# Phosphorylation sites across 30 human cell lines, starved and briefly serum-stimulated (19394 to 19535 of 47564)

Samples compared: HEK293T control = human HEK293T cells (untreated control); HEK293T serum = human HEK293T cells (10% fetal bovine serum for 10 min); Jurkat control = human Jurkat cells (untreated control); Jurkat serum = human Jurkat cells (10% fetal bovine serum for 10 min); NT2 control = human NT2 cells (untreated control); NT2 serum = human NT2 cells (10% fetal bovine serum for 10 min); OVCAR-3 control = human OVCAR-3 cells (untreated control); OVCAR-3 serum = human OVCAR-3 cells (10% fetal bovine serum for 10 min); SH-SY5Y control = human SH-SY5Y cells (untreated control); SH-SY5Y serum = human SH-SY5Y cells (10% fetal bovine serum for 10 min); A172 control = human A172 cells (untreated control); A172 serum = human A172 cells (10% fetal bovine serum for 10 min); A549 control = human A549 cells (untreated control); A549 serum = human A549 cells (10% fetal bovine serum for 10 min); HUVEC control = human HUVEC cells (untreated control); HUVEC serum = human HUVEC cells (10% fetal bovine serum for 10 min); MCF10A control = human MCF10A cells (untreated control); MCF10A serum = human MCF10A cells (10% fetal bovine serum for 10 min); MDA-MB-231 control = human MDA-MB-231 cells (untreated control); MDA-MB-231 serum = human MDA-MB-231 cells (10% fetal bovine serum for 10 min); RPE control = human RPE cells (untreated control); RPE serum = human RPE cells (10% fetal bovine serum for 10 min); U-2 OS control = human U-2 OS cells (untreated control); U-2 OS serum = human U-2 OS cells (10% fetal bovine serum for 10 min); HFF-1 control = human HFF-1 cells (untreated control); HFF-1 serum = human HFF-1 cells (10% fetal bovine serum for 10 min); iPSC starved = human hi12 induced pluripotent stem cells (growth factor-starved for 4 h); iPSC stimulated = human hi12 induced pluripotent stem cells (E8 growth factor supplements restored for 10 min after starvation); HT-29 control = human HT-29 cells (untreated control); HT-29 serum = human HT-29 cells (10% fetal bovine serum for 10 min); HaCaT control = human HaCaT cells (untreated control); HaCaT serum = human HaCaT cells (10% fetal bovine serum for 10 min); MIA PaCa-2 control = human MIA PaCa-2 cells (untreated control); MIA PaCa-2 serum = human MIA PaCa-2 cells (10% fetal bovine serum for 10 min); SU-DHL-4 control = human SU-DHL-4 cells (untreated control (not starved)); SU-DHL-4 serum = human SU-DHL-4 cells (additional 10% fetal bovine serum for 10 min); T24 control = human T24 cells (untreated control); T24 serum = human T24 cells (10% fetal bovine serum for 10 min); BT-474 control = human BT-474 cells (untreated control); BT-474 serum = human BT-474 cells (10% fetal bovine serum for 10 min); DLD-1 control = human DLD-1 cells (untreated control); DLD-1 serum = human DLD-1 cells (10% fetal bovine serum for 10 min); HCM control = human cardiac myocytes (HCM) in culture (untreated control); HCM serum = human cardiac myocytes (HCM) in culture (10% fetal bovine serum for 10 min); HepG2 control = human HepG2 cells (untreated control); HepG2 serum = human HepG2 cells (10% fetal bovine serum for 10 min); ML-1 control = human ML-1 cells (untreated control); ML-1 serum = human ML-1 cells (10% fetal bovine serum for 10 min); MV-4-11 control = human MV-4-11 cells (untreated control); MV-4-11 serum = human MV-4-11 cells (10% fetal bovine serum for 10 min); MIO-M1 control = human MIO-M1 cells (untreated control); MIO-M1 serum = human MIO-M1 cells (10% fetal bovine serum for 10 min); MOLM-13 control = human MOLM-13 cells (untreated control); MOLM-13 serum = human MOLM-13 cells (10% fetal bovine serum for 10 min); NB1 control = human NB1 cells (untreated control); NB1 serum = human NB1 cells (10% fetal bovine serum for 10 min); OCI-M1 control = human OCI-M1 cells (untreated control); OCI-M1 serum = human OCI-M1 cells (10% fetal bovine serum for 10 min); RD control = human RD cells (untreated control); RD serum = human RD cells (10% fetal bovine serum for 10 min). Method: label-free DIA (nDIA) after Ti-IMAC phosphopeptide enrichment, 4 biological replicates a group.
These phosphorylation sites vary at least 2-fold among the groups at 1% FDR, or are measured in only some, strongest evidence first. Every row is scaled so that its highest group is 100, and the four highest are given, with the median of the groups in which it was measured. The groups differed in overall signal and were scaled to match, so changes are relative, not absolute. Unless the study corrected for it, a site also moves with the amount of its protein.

| Gene | Site | Protein id | Name | Levels |
| --- | --- | --- | --- | --- |
| DDX3Y | S490 | O15523 | ATP-dependent RNA helicase DDX3Y | SU-DHL-4 control (100), SU-DHL-4 serum (77), MOLM-13 serum (49), MOLM-13 control (37), median of 12 (3) |
| ZNF326 | Y93 | Q5BKZ1 | DBIRD complex subunit ZNF326 | Jurkat control (100), T24 serum (99), Jurkat serum (53), RPE serum (20), median of 12 (11) |
| BCAS3 | S823 | Q9H6U6 | BCAS3 microtubule associated cell migration factor | HFF-1 serum (100), HFF-1 control (92), MCF10A serum (77), HCM serum (60), median of 36 (18) |
| PHF3 | S1614 | Q92576 | PHD finger protein 3 | Jurkat serum (100), SU-DHL-4 control (95), HepG2 control (92), SU-DHL-4 serum (92), median of 60 (37) |
| MEPCE | S330 | Q7L2J0 | 7SK snRNA methylphosphate capping enzyme | MV-4-11 serum (100), MV-4-11 control (96), OCI-M1 serum (85), HT-29 serum (76), median of 54 (44) |
| MAP2K5 | S311 | Q13163 | Dual specificity mitogen-activated protein kinase kinase 5 | BT-474 serum (100), HepG2 serum (78), RPE serum (66), BT-474 control (41), median of 24 (14) |
| IRX1 | S447 | P78414 | Iroquois-class homeodomain protein IRX-1 | OCI-M1 serum (100), OCI-M1 control (98), MIO-M1 serum (31), MIO-M1 control (25), median of 12 (10) |
| CBFA2T3 | S641 | O75081 | Protein CBFA2T3 | OCI-M1 serum (100), MV-4-11 serum (77), OCI-M1 control (70), MV-4-11 control (66), median of 8 (15) |
| DENND1A | S592 | Q8TEH3 | DENN domain-containing protein 1A | HFF-1 control (100), BT-474 control (91), BT-474 serum (90), HepG2 control (74), median of 60 (28) |
| TNIK | S769 | Q9UKE5 | TRAF2 and NCK-interacting protein kinase | HT-29 control (100), HT-29 serum (96), iPSC starved (71), iPSC stimulated (69), median of 50 (26) |
| AXIN1 | S77 | O15169 | Axin-1 | HepG2 serum (100), HepG2 control (93), MCF10A control (77), DLD-1 serum (73), median of 50 (33) |
| AKR1B1 | Y210 | P15121 | Aldo-keto reductase family 1 member B1 | MIO-M1 control (100), MIO-M1 serum (87), MCF10A serum (51), MCF10A control (44), median of 48 (18) |
| MED26 | S361 | O95402 | Mediator of RNA polymerase II transcription subunit 26 | MOLM-13 control (100), SU-DHL-4 control (97), MOLM-13 serum (96), SU-DHL-4 serum (83), median of 60 (41) |
| CYFIP1 | T1234 | Q7L576 | Cytoplasmic FMR1-interacting protein 1 | MIA PaCa-2 control (100), MIA PaCa-2 serum (97), HT-29 control (79), HaCaT control (74), median of 16 (39) |
| FAM169A | S534 | Q9Y6X4 | Soluble lamin-associated protein of 75 kDa | HepG2 control (100), HepG2 serum (97), A172 control (12), A172 serum (11), median of 26 (6) |
| JPH1 | S162 | Q9HDC5 | Junctophilin-1 | iPSC starved (100), iPSC stimulated (58), HEK293T control (57), HEK293T serum (38), median of 16 (5) |
| HSPA8 | S362 | P11142 | Heat shock cognate 71 kDa protein | DLD-1 control (100), DLD-1 serum (88), A549 control (76), HaCaT control (75), median of 60 (36) |
| AFAP1L2 | T284 | Q8N4X5 | Actin filament-associated protein 1-like 2 | ML-1 serum (100), HaCaT serum (78), ML-1 control (75), HaCaT control (68), median of 16 (8) |
| ZFYVE26 | T1802 | Q68DK2 | Zinc finger FYVE domain-containing protein 26 | HCM serum (100), MOLM-13 serum (63), HCM control (51), MOLM-13 control (40), median of 26 (13) |
| NSD1 | S1498 | Q96L73 | Histone-lysine N-methyltransferase, H3 lysine-36 specific | iPSC starved (100), iPSC stimulated (95), BT-474 control (45), HEK293T serum (36), median of 28 (9) |
| HNRNPU | S192 | Q00839 | Heterogeneous nuclear ribonucleoprotein U | HEK293T serum (100), HEK293T control (97), ML-1 serum (93), SH-SY5Y control (87), median of 60 (53) |
| TSC22D4 | S279 | Q9Y3Q8 | TSC22 domain family protein 4 | HFF-1 serum (100), MIA PaCa-2 serum (97), MIA PaCa-2 control (66), HCM control (64), median of 60 (21) |
| GPRIN1 | S95 | Q7Z2K8 | G protein-regulated inducer of neurite outgrowth 1 | ML-1 control (100), NB1 control (91), SH-SY5Y control (89), SH-SY5Y serum (88), median of 36 (13) |
| SCML1 | S138 | Q9UN30 | Sex comb on midleg-like protein 1 | HepG2 serum (100), HepG2 control (95), HEK293T serum (85), HEK293T control (57), median of 16 (12) |
| GTF3C1 | S695 | Q12789 | General transcription factor 3C polypeptide 1 | HepG2 serum (100), SU-DHL-4 serum (87), HepG2 control (82), SU-DHL-4 control (80), median of 14 (28) |
| NCOR2 | T1383 | Q9Y618 | Nuclear receptor corepressor 2 | T24 control (100), HaCaT control (65), HT-29 serum (61), A549 control (58), median of 60 (17) |
| TOP2A | S1393 | P11388 | DNA topoisomerase 2-alpha | iPSC stimulated (100), iPSC starved (98), Jurkat control (92), Jurkat serum (89), median of 60 (35) |
| WNK1 | S170 | Q9H4A3 | Serine/threonine-protein kinase WNK1 | HCM control (100), HCM serum (64), ML-1 serum (32), ML-1 control (30), median of 22 (8) |
| ANKZF1 | S361 | Q9H8Y5 | tRNA endonuclease ANKZF1 | iPSC starved (100), HEK293T control (95), iPSC stimulated (77), OCI-M1 control (73), median of 58 (26) |
| NES | S564 | P48681 | Nestin | RD serum (100), RD control (85), iPSC starved (44), iPSC stimulated (37), median of 26 (15) |
| NCL | S591 | P19338 | Nucleolin | MV-4-11 serum (100), MOLM-13 serum (90), MV-4-11 control (68), MOLM-13 control (42), median of 12 (19) |
| CDH2 | S135 | P19022 | Cadherin-2 | RPE control (100), HUVEC control (95), A172 serum (75), RPE serum (72), median of 14 (39) |
| ARHGEF12 | S1541 | Q9NZN5 | Rho guanine nucleotide exchange factor 12 | BT-474 serum (100), BT-474 control (95), HFF-1 control (67), HT-29 control (41), median of 38 (21) |
| CXXC5 | S48 | Q7LFL8 | CXXC-type zinc finger protein 5 | ML-1 serum (100), A172 serum (92), BT-474 serum (84), BT-474 control (79), median of 44 (19) |
| VPS50 | S15 | Q96JG6 | Syndetin | HCM serum (100), HFF-1 serum (76), MIO-M1 serum (66), Jurkat control (61), median of 60 (32) |
| CCT7 | S221 | Q99832 | T-complex protein 1 subunit eta | A172 serum (100), A172 control (89), MIO-M1 serum (87), MIO-M1 control (86), median of 44 (28) |
| RELCH | S180 | Q9P260 | RAB11-binding protein RELCH | HCM serum (100), HFF-1 serum (96), HCM control (88), HepG2 control (73), median of 60 (23) |
| GPATCH8 | S1065 | Q9UKJ3 | G patch domain-containing protein 8 | SU-DHL-4 control (100), SU-DHL-4 serum (91), HepG2 serum (72), MIA PaCa-2 control (66), median of 44 (18) |
| PCM1 | S370 | Q15154 | Pericentriolar material 1 protein | SH-SY5Y control (100), T24 control (98), NT2 control (98), OVCAR-3 control (90), median of 36 (32) |
| KDM1A | T841 | O60341 | Lysine-specific histone demethylase 1A | OCI-M1 control (100), OCI-M1 serum (92), iPSC stimulated (78), iPSC starved (74), median of 60 (20) |
| SPECC1L | S385 | Q69YQ0 | Cytospin-A | RPE control (100), HUVEC control (85), RPE serum (50), T24 control (29), median of 38 (13) |
| HECW1 | S789 | Q76N89 | E3 ubiquitin-protein ligase HECW1 | HFF-1 serum (100), A172 serum (80), A172 control (65), HFF-1 control (43), median of 18 (17) |
| PHF3 | S1722 | Q92576 | PHD finger protein 3 | HepG2 serum (100), HepG2 control (96), SU-DHL-4 control (72), SU-DHL-4 serum (65), median of 24 (47) |
| CCDC6 | S367 | Q16204 | Coiled-coil domain-containing protein 6 | HaCaT serum (100), BT-474 serum (96), HaCaT control (81), DLD-1 serum (81), median of 60 (32) |
| ZC3HC1 | S321 | Q86WB0 | Zinc finger C3HC-type protein 1 | NT2 control (100), SH-SY5Y control (91), NT2 serum (87), SH-SY5Y serum (82), median of 60 (60) |
| CRKL | Y105 | P46109 | Crk-like protein | OCI-M1 serum (100), OCI-M1 control (97), MV-4-11 serum (46), MCF10A control (44), median of 60 (23) |
| ATP1A3 | S712 | P13637 | Sodium/potassium-transporting ATPase subunit alpha-3 | MCF10A control (100), MCF10A serum (81), NB1 control (57), NB1 serum (44), median of 38 (8) |
| OSBPL8 | Y295 | Q9BZF1 | Oxysterol-binding protein-related protein 8 | MOLM-13 control (100), NT2 serum (62), Jurkat serum (42), iPSC stimulated (36), median of 36 (12) |
| MSH6 | S935 | P52701 | DNA mismatch repair protein Msh6 | iPSC stimulated (100), U-2 OS serum (65), OCI-M1 serum (54), NT2 serum (52), median of 20 (24) |
| RRP12 | S72 | Q5JTH9 | RRP12-like protein | iPSC stimulated (100), U-2 OS control (79), U-2 OS serum (70), A549 serum (50), median of 26 (9) |
| CHMP4B | S196 | Q9H444 | Charged multivesicular body protein 4b | HUVEC control (100), HCM control (96), HT-29 control (87), HT-29 serum (73), median of 44 (19) |
| FER | S434 | P16591 | Tyrosine-protein kinase Fer | OVCAR-3 control (100), T24 control (71), OCI-M1 control (64), OCI-M1 serum (57), median of 18 (12) |
| PABIR2 | S245 | Q7Z309 | PABIR family member 2 | HCM control (100), DLD-1 control (97), HaCaT control (71), MIO-M1 control (70), median of 52 (28) |
| ESPN | S700 | B1AK53 | Espin | HepG2 serum (100), HepG2 control (79), BT-474 control (26), BT-474 serum (20), median of 12 (14) |
| CEP170 | S1529 | Q5SW79 | Centrosomal protein of 170 kDa | HCM serum (100), NB1 serum (99), HUVEC serum (98), A172 serum (98), median of 60 (21) |
| HMGN5 | S93 | P82970 | High mobility group nucleosome-binding domain-containing protein 5 | SU-DHL-4 control (100), SU-DHL-4 serum (94), HaCaT serum (33), HaCaT control (33), median of 14 (6) |
| ARHGEF26 | S98 | Q96DR7 | Rho guanine nucleotide exchange factor 26 | HEK293T serum (100), MDA-MB-231 control (80), DLD-1 serum (76), DLD-1 control (75), median of 32 (23) |
| ARVCF | S606 | O00192 | Splicing regulator ARVCF | NB1 serum (100), NB1 control (88), HUVEC control (30), SH-SY5Y serum (25), median of 30 (3) |
| CHORDC1 | T199 | Q9UHD1 | Cysteine and histidine-rich domain-containing protein 1 | SU-DHL-4 serum (100), HUVEC control (53), SU-DHL-4 control (39), HUVEC serum (39), median of 52 (14) |
| CARHSP1 | S41 | Q9Y2V2 | Calcium-regulated heat-stable protein 1 | HFF-1 control (100), HFF-1 serum (68), HUVEC control (60), T24 control (57), median of 60 (28) |
| USO1 | S780 | O60763 | General vesicular transport factor p115 | HFF-1 serum (100), HCM serum (33), RPE serum (33), MCF10A serum (12), median of 22 (3) |
| SAMD1 | T381 | Q6SPF0 | Sterile alpha motif domain-containing protein 1 | OCI-M1 control (100), OCI-M1 serum (82), Jurkat control (75), Jurkat serum (52), median of 12 (9) |
| RBSN | S230 | Q9H1K0 | Rabenosyn-5 | NB1 control (100), NB1 serum (97), MCF10A control (91), HFF-1 serum (61), median of 60 (20) |
| RNF31 | S466 | Q96EP0 | E3 ubiquitin-protein ligase RNF31 | ML-1 serum (100), ML-1 control (82), RPE serum (68), MCF10A control (63), median of 60 (20) |
| EVI5 | S497 | O60447 | Ecotropic viral integration site 5 protein homolog | MDA-MB-231 serum (100), HUVEC control (71), MCF10A control (69), MCF10A serum (66), median of 32 (12) |
| SIK1B | S534 | A0A0B4J2F2 |  | ML-1 control (100), ML-1 serum (54), RPE control (36), HepG2 serum (16), median of 14 (7) |
| ZNF250 | S134 | P15622 | Zinc finger protein 250 | MOLM-13 serum (100), MOLM-13 control (90), MV-4-11 serum (85), MV-4-11 control (78), median of 60 (21) |
| DMAC1 | T31 | Q96GE9 | Distal membrane-arm assembly complex protein 1 | OCI-M1 serum (100), OCI-M1 control (97), MV-4-11 serum (26), MOLM-13 control (26), median of 12 (6) |
| ESYT2 | S736 | A0FGR8 | Extended synaptotagmin-2 | MIO-M1 control (100), HCM control (75), BT-474 control (72), HT-29 control (54), median of 12 (32) |
| ARHGEF10 | T409 | O15013 | Rho guanine nucleotide exchange factor 10 | HCM serum (100), MIO-M1 serum (67), HUVEC serum (50), MCF10A serum (36), median of 14 (7) |
| ASPSCR1 | T167 | Q9BZE9 | Tether containing UBX domain for GLUT4 | MIO-M1 serum (100), HepG2 serum (99), HepG2 control (96), MIO-M1 control (91), median of 44 (14) |
| ZNF503 | S111 | Q96F45 | Zinc finger protein 503 | HEK293T control (100), HEK293T serum (88), ML-1 control (23), HepG2 serum (20), median of 18 (5) |
| PLEKHA5 | Y134 | Q9HAU0 | Pleckstrin homology domain-containing family A member 5 | MCF10A control (100), NT2 control (72), T24 serum (70), MCF10A serum (63), median of 34 (11) |
| TDRD7 | T327 | Q8NHU6 | Tudor domain-containing protein 7 | MOLM-13 serum (100), T24 control (72), MOLM-13 control (66), MDA-MB-231 control (55), median of 22 (21) |
| SNX33 | S146 | Q8WV41 | Sorting nexin-33 | HFF-1 serum (100), RPE control (78), HFF-1 control (60), T24 control (53), median of 22 (17) |
| CBLB | Y889 | Q13191 | E3 ubiquitin-protein ligase CBL-B | HCM serum (100), HCM control (71), MCF10A serum (70), MCF10A control (21), median of 34 (7) |
| GPATCH8 | S1107 | Q9UKJ3 | G patch domain-containing protein 8 | HepG2 serum (100), MV-4-11 serum (70), A172 serum (69), MV-4-11 control (67), median of 60 (35) |
| CBLB | S525 | Q13191 | E3 ubiquitin-protein ligase CBL-B | OVCAR-3 serum (100), OVCAR-3 control (66), MIO-M1 serum (36), ML-1 control (23), median of 22 (11) |
| FAM169A | S635 | Q9Y6X4 | Soluble lamin-associated protein of 75 kDa | HepG2 control (100), HepG2 serum (80), NB1 serum (36), NT2 serum (35), median of 20 (23) |
| CAP1 | S308 | Q01518 | Adenylyl cyclase-associated protein 1 | HFF-1 control (100), RPE control (75), HUVEC control (61), HUVEC serum (60), median of 60 (21) |
| ETV1 | S191 | P50549 | ETS translocation variant 1 | RD control (100), RD serum (70), ML-1 serum (13), HCM serum (10), median of 14 (2) |
| PDCD4 | S71 | Q53EL6 | Programmed cell death protein 4 | OCI-M1 serum (100), HaCaT control (91), MV-4-11 control (83), OCI-M1 control (83), median of 28 (26) |
| DNAJC21 | S511 | Q5F1R6 | DnaJ homolog subfamily C member 21 | Jurkat control (100), Jurkat serum (73), MIO-M1 serum (52), OVCAR-3 serum (39), median of 36 (10) |
| CDK2AP1 | S21 | O14519 | Cyclin-dependent kinase 2-associated protein 1 | RD serum (100), RD control (94), HaCaT control (71), HaCaT serum (64), median of 32 (33) |
| WWC2 | T533 | Q6AWC2 | Protein WWC2 | RPE serum (100), RPE control (95), ML-1 serum (93), MIO-M1 serum (76), median of 40 (29) |
| LPAR1 | S346 | Q92633 | Lysophosphatidic acid receptor 1 | HFF-1 control (100), HFF-1 serum (62), HCM control (31), MDA-MB-231 control (24), median of 14 (8) |
| KANSL1 | S991 | Q7Z3B3 | KAT8 regulatory NSL complex subunit 1 | HT-29 serum (100), HT-29 control (100), HepG2 control (85), HepG2 serum (80), median of 60 (42) |
| BAZ1A | S850 | Q9NRL2 | Bromodomain adjacent to zinc finger domain protein 1A | SU-DHL-4 serum (100), MIA PaCa-2 serum (70), SU-DHL-4 control (56), MIA PaCa-2 control (56), median of 20 (18) |
| TRPM7 | S1361 | Q96QT4 | Transient receptor potential cation channel subfamily M member 7 | MCF10A serum (100), HaCaT serum (95), A549 serum (91), MDA-MB-231 serum (86), median of 52 (31) |
| SRRM2 | S2121 | Q9UQ35 | Serine/arginine repetitive matrix protein 2 | SU-DHL-4 serum (100), SU-DHL-4 control (98), MV-4-11 serum (92), MV-4-11 control (89), median of 60 (33) |
| BICD1 | Y835 | Q96G01 | Protein bicaudal D homolog 1 | iPSC stimulated (100), iPSC starved (98), MIO-M1 control (35), DLD-1 control (30), median of 40 (15) |
| CELSR3 | S3068 | Q9NYQ7 | Cadherin EGF LAG seven-pass G-type receptor 3 | A172 control (100), SH-SY5Y control (100), HT-29 control (94), SH-SY5Y serum (73), median of 16 (37) |
| NUP214 | S940 | P35658 | Nuclear pore complex protein Nup214 | HepG2 serum (100), HepG2 control (94), A549 control (71), A549 serum (60), median of 60 (31) |
| PBRM1 | S131 | Q86U86 | Protein polybromo-1 | Jurkat serum (100), Jurkat control (67), SU-DHL-4 control (64), SU-DHL-4 serum (60), median of 40 (15) |
| SCARF1 | S589 | Q14162 | Scavenger receptor class F member 1 | HUVEC control (100), HUVEC serum (99), iPSC starved (<1), iPSC stimulated (<1), median of 6 (<1) |
| ZC3H18 | S179 | Q86VM9 | Zinc finger CCCH domain-containing protein 18 | SU-DHL-4 control (100), HepG2 serum (81), SU-DHL-4 serum (77), HepG2 control (76), median of 58 (16) |
| LMNB2 | T34 | Q03252 | Lamin-B2 | HFF-1 serum (100), HCM serum (74), MIA PaCa-2 serum (71), HepG2 serum (71), median of 60 (31) |
| CNKSR1 | T289 | Q969H4 | Connector enhancer of kinase suppressor of ras 1 | HT-29 control (100), HT-29 serum (84), MCF10A control (50), HaCaT control (25), median of 18 (9) |
| RPSA | Y139 | P08865 | Small ribosomal subunit protein uS2 | MOLM-13 control (100), MV-4-11 serum (72), iPSC starved (64), iPSC stimulated (59), median of 42 (10) |
| PDS5B | T1301 | Q9NTI5 | Sister chromatid cohesion protein PDS5 homolog B | SU-DHL-4 control (100), SU-DHL-4 serum (96), BT-474 control (94), BT-474 serum (93), median of 60 (31) |
| ARHGAP29 | S1114 | Q52LW3 | Rho GTPase-activating protein 29 | HCM control (100), HCM serum (84), OVCAR-3 control (27), HT-29 control (23), median of 24 (7) |
| CEP152 | S1507 | O94986 | Centrosomal protein of 152 kDa | OVCAR-3 control (100), SH-SY5Y control (73), Jurkat control (70), MOLM-13 serum (66), median of 56 (17) |
| RCSD1 | S116 | Q6JBY9 | CapZ-interacting protein | SU-DHL-4 serum (100), Jurkat control (94), SU-DHL-4 control (89), Jurkat serum (80), median of 12 (55) |
| SP2 | S78 | Q02086 | Transcription factor Sp2 | NT2 control (100), Jurkat control (97), SH-SY5Y control (96), HEK293T control (96), median of 60 (57) |
| SYTL1 | S470 | Q8IYJ3 | Synaptotagmin-like protein 1 | MOLM-13 serum (100), MOLM-13 control (84), HaCaT control (39), BT-474 serum (38), median of 16 (31) |
| TGFBR2 | S432 | P37173 | TGF-beta receptor type-2 | HCM control (100), HepG2 control (81), HepG2 serum (52), HUVEC control (46), median of 20 (8) |
| SEC16A | S2291 | O15027 | Protein transport protein Sec16A | A172 serum (100), A172 control (79), HaCaT control (60), BT-474 serum (49), median of 18 (24) |
| YAP1 | S127 | P46937 | Transcriptional coactivator YAP1 | HFF-1 control (100), HCM control (100), HCM serum (91), HFF-1 serum (82), median of 48 (33) |
| COPRS | S66 | Q9NQ92 | Coordinator of PRMT5 and differentiation stimulator | A172 serum (100), A172 control (100), MIO-M1 control (88), A549 control (78), median of 60 (38) |
| TBX1 | S327 | O43435 | T-box transcription factor TBX1 | RD control (100), RD serum (97), HUVEC serum (76), NB1 serum (65), median of 16 (15) |
| RABGAP1L | S119 | Q5R372 | Rab GTPase-activating protein 1-like | MV-4-11 serum (100), SU-DHL-4 serum (100), SU-DHL-4 control (81), HUVEC serum (77), median of 60 (31) |
| PRDX5 | T97 | P30044 | Peroxiredoxin-5, mitochondrial | DLD-1 control (100), DLD-1 serum (96), MCF10A control (65), HUVEC control (62), median of 48 (17) |
| SAMD4B | T407 | Q5PRF9 | Protein Smaug homolog 2 | OVCAR-3 control (100), OVCAR-3 serum (99), RD serum (19), RD control (16), median of 18 (6) |
| LRSAM1 | S289 | Q6UWE0 | E3 ubiquitin-protein ligase LRSAM1 | OVCAR-3 control (100), OVCAR-3 serum (77), RPE serum (36), HFF-1 serum (34), median of 26 (8) |
| GRIPAP1 | S655 | Q4V328 | GRIP1-associated protein 1 | NB1 serum (100), NB1 control (83), U-2 OS serum (73), SH-SY5Y serum (60), median of 60 (30) |
| HECTD1 | S1511 | Q9ULT8 | E3 ubiquitin-protein ligase HECTD1 | iPSC stimulated (100), iPSC starved (73), RD serum (34), RD control (32), median of 36 (9) |
| ZC3H12C | S232 | Q9C0D7 | Probable ribonuclease ZC3H12C | MCF10A serum (100), HUVEC serum (99), HUVEC control (91), MDA-MB-231 serum (90), median of 40 (23) |
| HASPIN | S220 | Q8TF76 | Serine/threonine-protein kinase haspin | SU-DHL-4 control (100), SU-DHL-4 serum (75), NT2 control (16), OCI-M1 control (15), median of 24 (6) |
| RERE | S1218 | Q9P2R6 | Arginine-glutamic acid dipeptide repeats protein | SU-DHL-4 control (100), SU-DHL-4 serum (84), RD serum (74), RPE serum (74), median of 44 (34) |
| NEK4 | S677 | P51957 | Serine/threonine-protein kinase Nek4 | Jurkat serum (100), MOLM-13 control (73), MV-4-11 serum (73), MDA-MB-231 serum (71), median of 60 (27) |
| SENP6 | S352 | Q9GZR1 | Sentrin-specific protease 6 | MOLM-13 control (100), MOLM-13 serum (73), HUVEC control (32), Jurkat serum (30), median of 60 (14) |
| NEO1 | T1198 | Q92859 | Neogenin | OCI-M1 serum (100), OCI-M1 control (85), NB1 control (51), MIO-M1 control (46), median of 22 (33) |
| KLF9 | S122 | Q13886 | Krueppel-like factor 9 | DLD-1 control (100), DLD-1 serum (77), BT-474 control (58), BT-474 serum (56), median of 40 (22) |
| CLASP2 | S313 | O75122 | CLIP-associating protein 2 | SU-DHL-4 control (100), SH-SY5Y control (98), NT2 control (94), NB1 control (89), median of 58 (32) |
| DOCK6 | S186 | Q96HP0 | Dedicator of cytokinesis protein 6 | HUVEC control (100), HUVEC serum (96), MV-4-11 serum (42), MV-4-11 control (24), median of 8 (13) |
| DYNC1I2 | T95 | Q13409 | Cytoplasmic dynein 1 intermediate chain 2 | MDA-MB-231 serum (100), MDA-MB-231 control (99), NB1 serum (91), NB1 control (91), median of 60 (27) |
| EIF4EBP1 | T10 | Q13541 | Eukaryotic translation initiation factor 4E-binding protein 1 | MIA PaCa-2 control (100), MIA PaCa-2 serum (95), T24 control (76), HT-29 control (54), median of 20 (43) |
| PTPN14 | T579 | Q15678 | Tyrosine-protein phosphatase non-receptor type 14 | NT2 control (100), NT2 serum (89), HUVEC control (81), MDA-MB-231 control (60), median of 38 (22) |
| RANBP2 | S1422 | P49792 | E3 SUMO-protein ligase RanBP2 | RD control (100), RD serum (78), OCI-M1 control (70), OCI-M1 serum (57), median of 26 (19) |
| SMC5 | S793 | Q8IY18 | Structural maintenance of chromosomes protein 5 | RD control (100), RD serum (82), NT2 control (62), NT2 serum (60), median of 46 (13) |
| RNF168 | S70 | Q8IYW5 | E3 ubiquitin-protein ligase RNF168 | SU-DHL-4 control (100), SU-DHL-4 serum (66), MOLM-13 serum (50), OCI-M1 control (38), median of 28 (7) |
| PLCD3 | T37 | Q8N3E9 | 1-phosphatidylinositol 4,5-bisphosphate phosphodiesterase delta-3 | HFF-1 control (100), HFF-1 serum (83), A172 control (76), A172 serum (62), median of 38 (19) |
| SUGP1 | S338 | Q8IWZ8 | SURP and G-patch domain-containing protein 1 | SU-DHL-4 control (100), SU-DHL-4 serum (99), MIA PaCa-2 serum (90), MV-4-11 control (81), median of 58 (41) |
| ZFAND5 | S48 | O76080 | AN1-type zinc finger protein 5 | ML-1 serum (100), iPSC stimulated (100), HaCaT control (95), HaCaT serum (95), median of 60 (46) |
| PSME1 | S31 | Q06323 | Proteasome activator complex subunit 1 | ML-1 control (100), HepG2 control (91), BT-474 control (73), ML-1 serum (72), median of 26 (10) |
| NUDT5 | T45 | Q9UKK9 | ADP-sugar pyrophosphatase | HT-29 control (100), HCM control (99), HCM serum (95), ML-1 serum (95), median of 48 (35) |
| FOXK2 | T13 | Q01167 | Forkhead box protein K2 | HEK293T control (100), SH-SY5Y control (80), HEK293T serum (75), SH-SY5Y serum (63), median of 60 (26) |
| ATP2B1 | S1127 | P20020 | Plasma membrane calcium-transporting ATPase 1 | A549 control (100), A549 serum (93), OVCAR-3 serum (89), RD serum (67), median of 32 (20) |
| CERT1 | S373 | Q9Y5P4 | Ceramide transfer protein | OVCAR-3 control (100), OVCAR-3 serum (68), HCM serum (51), HCM control (28), median of 24 (16) |
| CBX2 | T423 | Q14781 | Chromobox protein homolog 2 | iPSC starved (100), iPSC stimulated (92), BT-474 control (92), BT-474 serum (75), median of 28 (23) |
| GATA6 | S37 | Q92908 | Transcription factor GATA-6 | DLD-1 control (100), DLD-1 serum (48), HT-29 control (24), HT-29 serum (20), median of 14 (5) |
| CCDC51 | S288 | Q96ER9 | Mitochondrial potassium channel | OCI-M1 serum (100), OCI-M1 control (88), MOLM-13 serum (68), MOLM-13 control (62), median of 12 (35) |